Title: Phosphorylation sites in Xenopus laevis oocytes during meiotic maturation, with and without Greatwall depletion [1-61 of 491]

Prophase I-arrested frog oocytes were injected with TRIM21 mRNA together with either a control anti-GST antibody or an antibody against the Greatwall kinase. TRIM21 binds the antibody and sends Greatwall to the proteasome (Trim-Away). The oocytes were then stimulated with progesterone to resume meiosis and collected at germinal vesicle breakdown (GVBD) or 4 hours later. Greatwall normally inhibits the phosphatase PP2A-B55 through ENSA/ARPP19, so losing it tips the balance away from cyclin B/CDK1-driven phosphorylation. Although Greatwall is usually regarded as required for M-phase entry, depleted oocytes still underwent GVBD, but they failed to progress through meiosis I.

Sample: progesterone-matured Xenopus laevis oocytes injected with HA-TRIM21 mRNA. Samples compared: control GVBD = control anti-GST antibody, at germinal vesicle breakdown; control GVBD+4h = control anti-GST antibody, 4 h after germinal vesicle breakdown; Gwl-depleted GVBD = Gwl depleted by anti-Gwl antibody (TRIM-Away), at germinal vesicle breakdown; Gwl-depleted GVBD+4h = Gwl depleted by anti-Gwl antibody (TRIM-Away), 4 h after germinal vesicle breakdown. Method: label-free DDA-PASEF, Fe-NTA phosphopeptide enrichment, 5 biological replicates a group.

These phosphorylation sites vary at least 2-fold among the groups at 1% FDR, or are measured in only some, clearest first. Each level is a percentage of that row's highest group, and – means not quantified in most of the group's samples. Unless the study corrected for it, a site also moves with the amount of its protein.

{"gene": "mcm5-a", "site": "S550", "accession": "P55862", "protein_name": "DNA replication licensing factor mcm5-A", "control GVBD": 46, "control GVBD+4h": 100, "Gwl-depleted GVBD": "<1", "Gwl-depleted GVBD+4h": "<1"}
{"gene": "ythdf2.S", "site": "S4", "accession": "Q6NTK2", "protein_name": "YTH domain-containing family protein", "control GVBD": 90, "control GVBD+4h": 100, "Gwl-depleted GVBD": 1, "Gwl-depleted GVBD+4h": 2}
{"gene": "pof1b.L", "site": "S133", "accession": "A0A8J1LI08", "protein_name": "Protein POF1B isoform X1", "control GVBD": 91, "control GVBD+4h": 100, "Gwl-depleted GVBD": 2, "Gwl-depleted GVBD+4h": 2}
{"gene": "XELAEV_18043576mg", "site": "T4", "accession": "A0A974H2I5", "protein_name": "YTH domain-containing family protein", "control GVBD": 62, "control GVBD+4h": 100, "Gwl-depleted GVBD": 3, "Gwl-depleted GVBD+4h": 2}
{"gene": "mcm10", "site": "S674", "accession": "Q5EAW4", "protein_name": "Protein MCM10 homolog", "control GVBD": 22, "control GVBD+4h": 100, "Gwl-depleted GVBD": 2, "Gwl-depleted GVBD+4h": 2}
{"gene": "snd1.L", "site": "T423", "accession": "Q7ZY98", "protein_name": "Staphylococcal nuclease domain-containing protein", "control GVBD": 50, "control GVBD+4h": 100, "Gwl-depleted GVBD": 2, "Gwl-depleted GVBD+4h": 2}
{"gene": "gatad2a.S", "site": "S342", "accession": "A0A8J0U284", "protein_name": "Uncharacterized protein LOC100158394 isoform X1", "control GVBD": 100, "control GVBD+4h": 90, "Gwl-depleted GVBD": 2, "Gwl-depleted GVBD+4h": 5}
{"gene": "XELAEV_18045905mg", "site": "S6", "accession": "A0A974BSK2", "protein_name": "Cell division control protein", "control GVBD": 2, "control GVBD+4h": 100, "Gwl-depleted GVBD": 1, "Gwl-depleted GVBD+4h": 2}
{"gene": "map2k6.L", "site": "S26", "accession": "Q6PF61", "protein_name": "mitogen-activated protein kinase kinase", "control GVBD": 100, "control GVBD+4h": 75, "Gwl-depleted GVBD": "–", "Gwl-depleted GVBD+4h": 2}
{"gene": "eif4b.S", "site": "S555", "accession": "A0A8J0ULY7", "protein_name": "Eukaryotic translation initiation factor 4B", "control GVBD": 55, "control GVBD+4h": 100, "Gwl-depleted GVBD": 2, "Gwl-depleted GVBD+4h": 3}
{"gene": "XELAEV_18039747mg", "site": "Y6", "accession": "A0A974H8M9", "protein_name": "Apoptosis regulatory protein Siva", "control GVBD": 43, "control GVBD+4h": 100, "Gwl-depleted GVBD": 2, "Gwl-depleted GVBD+4h": 2}
{"gene": "XELAEV_18028431mg", "site": "S3", "accession": "A0A974CY80", "protein_name": "Uridine-cytidine kinase", "control GVBD": 39, "control GVBD+4h": 2, "Gwl-depleted GVBD": 72, "Gwl-depleted GVBD+4h": 100}
{"gene": "tsc22d1.S", "site": "S378", "accession": "A0A1L8H9D9", "protein_name": "TSC22 domain family protein 1", "control GVBD": 91, "control GVBD+4h": 100, "Gwl-depleted GVBD": 4, "Gwl-depleted GVBD+4h": 3}
{"gene": "XELAEV_18032172mg", "site": "S589", "accession": "A0A974HGH1", "protein_name": "Nibrin", "control GVBD": 100, "control GVBD+4h": 81, "Gwl-depleted GVBD": 4, "Gwl-depleted GVBD+4h": 2}
{"gene": "XELAEV_18030757mg", "site": "S599", "accession": "A0A974HF09", "protein_name": "Serine/threonine-protein kinase greatwall", "control GVBD": 91, "control GVBD+4h": 100, "Gwl-depleted GVBD": 5, "Gwl-depleted GVBD+4h": 3}
{"gene": "cpsf1.L", "site": "S426", "accession": "A0A8J1KZH1", "protein_name": "Cleavage and polyadenylation specificity factor subunit 1 isoform X2", "control GVBD": 100, "control GVBD+4h": 100, "Gwl-depleted GVBD": 5, "Gwl-depleted GVBD+4h": 3}
{"gene": "baz1a.L", "site": "S1322", "accession": "A0A1L8FAQ0", "protein_name": "Bromodomain adjacent to zinc finger domain protein 1A isoform X1", "control GVBD": 100, "control GVBD+4h": 92, "Gwl-depleted GVBD": 3, "Gwl-depleted GVBD+4h": 7}
{"gene": "dbn1.L", "site": "S296", "accession": "A0A974HSH7", "protein_name": "ADF-H domain-containing protein", "control GVBD": 97, "control GVBD+4h": 100, "Gwl-depleted GVBD": 6, "Gwl-depleted GVBD+4h": 2}
{"gene": "nup35.L", "site": "S250", "accession": "Q90XA9", "protein_name": "Nucleoporin NUP53", "control GVBD": 75, "control GVBD+4h": 100, "Gwl-depleted GVBD": 3, "Gwl-depleted GVBD+4h": 3}
{"gene": "LOC108710817", "site": "T759", "accession": "A0A8J1MKI2", "protein_name": "Gem-associated protein 5-like isoform X2", "control GVBD": 48, "control GVBD+4h": 100, "Gwl-depleted GVBD": 3, "Gwl-depleted GVBD+4h": 3}
{"gene": "XELAEV_18030757mg", "site": "S594", "accession": "A0A974HF09", "protein_name": "Serine/threonine-protein kinase greatwall", "control GVBD": 87, "control GVBD+4h": 100, "Gwl-depleted GVBD": 5, "Gwl-depleted GVBD+4h": 4}
{"gene": "XB5733004.L", "site": "S41", "accession": "Q0IH65", "protein_name": "LOC733268 protein", "control GVBD": 79, "control GVBD+4h": 100, "Gwl-depleted GVBD": 4, "Gwl-depleted GVBD+4h": 3}
{"gene": "sycp2l.S", "site": "S780", "accession": "A0A8J0U4M5", "protein_name": "Synaptonemal complex protein 2-like isoform X4", "control GVBD": 66, "control GVBD+4h": 3, "Gwl-depleted GVBD": 100, "Gwl-depleted GVBD+4h": 10}
{"gene": "siva1.S", "site": "S5", "accession": "A0A8J1LKB6", "protein_name": "Uncharacterized protein LOC100049128 isoform X3", "control GVBD": 58, "control GVBD+4h": 100, "Gwl-depleted GVBD": 2, "Gwl-depleted GVBD+4h": 4}
{"gene": "eif4b.S", "site": "S217", "accession": "A0A8J0ULY7", "protein_name": "Eukaryotic translation initiation factor 4B", "control GVBD": 100, "control GVBD+4h": 42, "Gwl-depleted GVBD": 4, "Gwl-depleted GVBD+4h": 3}
{"gene": "eif4b.L", "site": "S225", "accession": "A0A1L8HIK9", "protein_name": "Eukaryotic translation initiation factor 4B isoform X1", "control GVBD": 100, "control GVBD+4h": 99, "Gwl-depleted GVBD": 7, "Gwl-depleted GVBD+4h": 4}
{"gene": "XELAEV_18045905mg", "site": "S8", "accession": "A0A974BSK2", "protein_name": "Cell division control protein", "control GVBD": 2, "control GVBD+4h": 100, "Gwl-depleted GVBD": 1, "Gwl-depleted GVBD+4h": 18}
{"gene": "XELAEV_18021705mg", "site": "S288", "accession": "A0A974D1V6", "protein_name": "Phosphatidylinositol-4-phosphate 3-kinase", "control GVBD": 36, "control GVBD+4h": 100, "Gwl-depleted GVBD": 2, "Gwl-depleted GVBD+4h": 2}
{"gene": "XELAEV_18035208mg", "site": "S144", "accession": "A0A974CF74", "protein_name": "Type-1 angiotensin II receptor-associated protein-like", "control GVBD": 71, "control GVBD+4h": 100, "Gwl-depleted GVBD": 4, "Gwl-depleted GVBD+4h": 2}
{"gene": "LOC108719780", "site": "S426", "accession": "A0A8J1L3D0", "protein_name": "Cleavage and polyadenylation specificity factor subunit 1-like isoform X1", "control GVBD": 98, "control GVBD+4h": 100, "Gwl-depleted GVBD": 4, "Gwl-depleted GVBD+4h": 3}
{"gene": "mcm5-a", "site": "S548", "accession": "P55862", "protein_name": "DNA replication licensing factor mcm5-A", "control GVBD": 50, "control GVBD+4h": 100, "Gwl-depleted GVBD": 3, "Gwl-depleted GVBD+4h": 2}
{"gene": "pelp1.L", "site": "S455", "accession": "A0A8J0URX3", "protein_name": "Proline-, glutamic acid- and leucine-rich protein 1", "control GVBD": 56, "control GVBD+4h": 100, "Gwl-depleted GVBD": 5, "Gwl-depleted GVBD+4h": 2}
{"gene": "XELAEV_18039747mg", "site": "S5", "accession": "A0A974H8M9", "protein_name": "Apoptosis regulatory protein Siva", "control GVBD": 42, "control GVBD+4h": 100, "Gwl-depleted GVBD": 2, "Gwl-depleted GVBD+4h": 3}
{"gene": "afdn.S", "site": "S1851", "accession": "A0A8J1KUH2", "protein_name": "Afadin isoform X4", "control GVBD": 100, "control GVBD+4h": 71, "Gwl-depleted GVBD": 4, "Gwl-depleted GVBD+4h": 4}
{"gene": "oxr1.L", "site": "S492", "accession": "A0A8J1KY04", "protein_name": "Oxidation resistance protein 1", "control GVBD": 100, "control GVBD+4h": 57, "Gwl-depleted GVBD": 8, "Gwl-depleted GVBD+4h": 3}
{"gene": "prrc2c.L", "site": "S2116", "accession": "A0A8J0UXG1", "protein_name": "protein PRRC2C isoform X1", "control GVBD": 100, "control GVBD+4h": 68, "Gwl-depleted GVBD": 6, "Gwl-depleted GVBD+4h": 4}
{"gene": "zc3h7a.L", "site": "T149", "accession": "Q6DDZ7", "protein_name": "Zc3hdc7-prov protein", "control GVBD": 90, "control GVBD+4h": 100, "Gwl-depleted GVBD": 4, "Gwl-depleted GVBD+4h": 5}
{"gene": "dync1li1.S", "site": "S467", "accession": "Q9DDL0", "protein_name": "Dynein light intermediate chain", "control GVBD": 100, "control GVBD+4h": 72, "Gwl-depleted GVBD": 2, "Gwl-depleted GVBD+4h": 7}
{"gene": "XELAEV_18028431mg", "site": "S1", "accession": "A0A974CY80", "protein_name": "Uridine-cytidine kinase", "control GVBD": 31, "control GVBD+4h": 2, "Gwl-depleted GVBD": 72, "Gwl-depleted GVBD+4h": 100}
{"gene": "mapk1.L", "site": "S7", "accession": "Q6DFK6", "protein_name": "Mitogen-activated protein kinase", "control GVBD": 100, "control GVBD+4h": 68, "Gwl-depleted GVBD": 4, "Gwl-depleted GVBD+4h": 4}
{"gene": "nup155.L", "site": "S743", "accession": "A0A974I5W8", "protein_name": "Nuclear pore complex protein Nup155", "control GVBD": 100, "control GVBD+4h": 98, "Gwl-depleted GVBD": 5, "Gwl-depleted GVBD+4h": 4}
{"gene": "XELAEV_18033940mg", "site": "S67", "accession": "A0A974CLB4", "protein_name": "Oxidation resistance protein 1", "control GVBD": 75, "control GVBD+4h": 2, "Gwl-depleted GVBD": 100, "Gwl-depleted GVBD+4h": 31}
{"gene": "eif2ak4.L", "site": "S583", "accession": "A0A8J0TLR9", "protein_name": "non-specific serine/threonine protein kinase", "control GVBD": 82, "control GVBD+4h": 100, "Gwl-depleted GVBD": 5, "Gwl-depleted GVBD+4h": 6}
{"gene": "map2k6.L", "site": "S27", "accession": "Q6PF61", "protein_name": "mitogen-activated protein kinase kinase", "control GVBD": 100, "control GVBD+4h": 92, "Gwl-depleted GVBD": 3, "Gwl-depleted GVBD+4h": 4}
{"gene": "rps6ka1.L", "site": "S369", "accession": "Q6GR32", "protein_name": "Ribosomal protein S6 kinase", "control GVBD": 100, "control GVBD+4h": 69, "Gwl-depleted GVBD": 4, "Gwl-depleted GVBD+4h": 2}
{"gene": "XELAEV_18021771mg", "site": "T608", "accession": "A0A974HML4", "protein_name": "Eukaryotic translation initiation factor 4 gamma 2", "control GVBD": 60, "control GVBD+4h": 100, "Gwl-depleted GVBD": 2, "Gwl-depleted GVBD+4h": 4}
{"gene": "optn.L", "site": "S192", "accession": "A0A8J0UG42", "protein_name": "Optineurin", "control GVBD": 100, "control GVBD+4h": 70, "Gwl-depleted GVBD": 5, "Gwl-depleted GVBD+4h": 6}
{"gene": "XELAEV_18021376mg", "site": "S302", "accession": "A0A974HRL8", "protein_name": "ADF-H domain-containing protein", "control GVBD": 100, "control GVBD+4h": 42, "Gwl-depleted GVBD": 3, "Gwl-depleted GVBD+4h": 9}
{"gene": "eif4b.S", "site": "T218", "accession": "A0A8J0ULY7", "protein_name": "Eukaryotic translation initiation factor 4B", "control GVBD": 100, "control GVBD+4h": 62, "Gwl-depleted GVBD": 4, "Gwl-depleted GVBD+4h": 3}
{"gene": "serbp1.L", "site": "S376", "accession": "A0A1L8GLU2", "protein_name": "Plasminogen activator inhibitor 1 RNA-binding protein isoform X1", "control GVBD": 78, "control GVBD+4h": 100, "Gwl-depleted GVBD": 12, "Gwl-depleted GVBD+4h": 2}
{"gene": "XELAEV_18011037mg", "site": "S78", "accession": "A0A974DXV9", "protein_name": "Activated RNA polymerase II transcriptional coactivator p15", "control GVBD": 34, "control GVBD+4h": 100, "Gwl-depleted GVBD": 2, "Gwl-depleted GVBD+4h": 14}
{"gene": "XELAEV_18024927mg", "site": "T372", "accession": "A0A974HLF2", "protein_name": "Ubiquitin carboxyl-terminal hydrolase", "control GVBD": 52, "control GVBD+4h": 100, "Gwl-depleted GVBD": 3, "Gwl-depleted GVBD+4h": 8}
{"gene": "gdi2.S", "site": "S439", "accession": "A0A1L8GTQ4", "protein_name": "Rab GDP dissociation inhibitor", "control GVBD": 63, "control GVBD+4h": 100, "Gwl-depleted GVBD": 12, "Gwl-depleted GVBD+4h": 6}
{"gene": "bola2.L", "site": "S6", "accession": "Q6GN90", "protein_name": "BolA family member 2 L homeolog", "control GVBD": 31, "control GVBD+4h": 100, "Gwl-depleted GVBD": 4, "Gwl-depleted GVBD+4h": 3}
{"gene": "prrc2c.L", "site": "T2546", "accession": "A0A8J0UXG1", "protein_name": "protein PRRC2C isoform X1", "control GVBD": 100, "control GVBD+4h": 82, "Gwl-depleted GVBD": 5, "Gwl-depleted GVBD+4h": 3}
{"gene": "ptpn9l.S", "site": "T342", "accession": "A0A974DSJ7", "protein_name": "Tyrosine-protein phosphatase non-receptor type 9", "control GVBD": 23, "control GVBD+4h": 100, "Gwl-depleted GVBD": 3, "Gwl-depleted GVBD+4h": 3}
{"gene": "krt8.1.L", "site": "S503", "accession": "A0A974DRN8", "protein_name": "Keratin, type II cytoskeletal 8", "control GVBD": 100, "control GVBD+4h": 48, "Gwl-depleted GVBD": 4, "Gwl-depleted GVBD+4h": 3}
{"gene": "nup153.S", "site": "S363", "accession": "A0A1L8FSD4", "protein_name": "Nuclear pore complex protein Nup153-like", "control GVBD": 100, "control GVBD+4h": 87, "Gwl-depleted GVBD": 5, "Gwl-depleted GVBD+4h": 6}
{"gene": "XELAEV_18019079mg", "site": "S238", "accession": "A0A974DEY3", "protein_name": "Ribonuclease", "control GVBD": 19, "control GVBD+4h": 100, "Gwl-depleted GVBD": 5, "Gwl-depleted GVBD+4h": 3}
{"gene": "map4.S", "site": "S884", "accession": "A0A1L8FQC1", "protein_name": "Microtubule-associated protein", "control GVBD": 39, "control GVBD+4h": 100, "Gwl-depleted GVBD": 1, "Gwl-depleted GVBD+4h": "–"}
{"gene": "snd1.L", "site": "S422", "accession": "Q7ZY98", "protein_name": "Staphylococcal nuclease domain-containing protein", "control GVBD": 33, "control GVBD+4h": 100, "Gwl-depleted GVBD": 3, "Gwl-depleted GVBD+4h": 2}

Many of the leading sites are high in control oocytes and near baseline in depleted oocytes. These include two sites on Greatwall itself (S594, S599), which partly reflects loss of the protein, as well as sites on MCM5, MCM10 and eIF4B, and sites at the N-terminus of Cdc2 that are high only at control GVBD. Histone phosphorylation is lower overall after depletion. A smaller set rises instead in depleted oocytes, such as sites on uridine-cytidine kinase, CNKSR2 and LYRIC.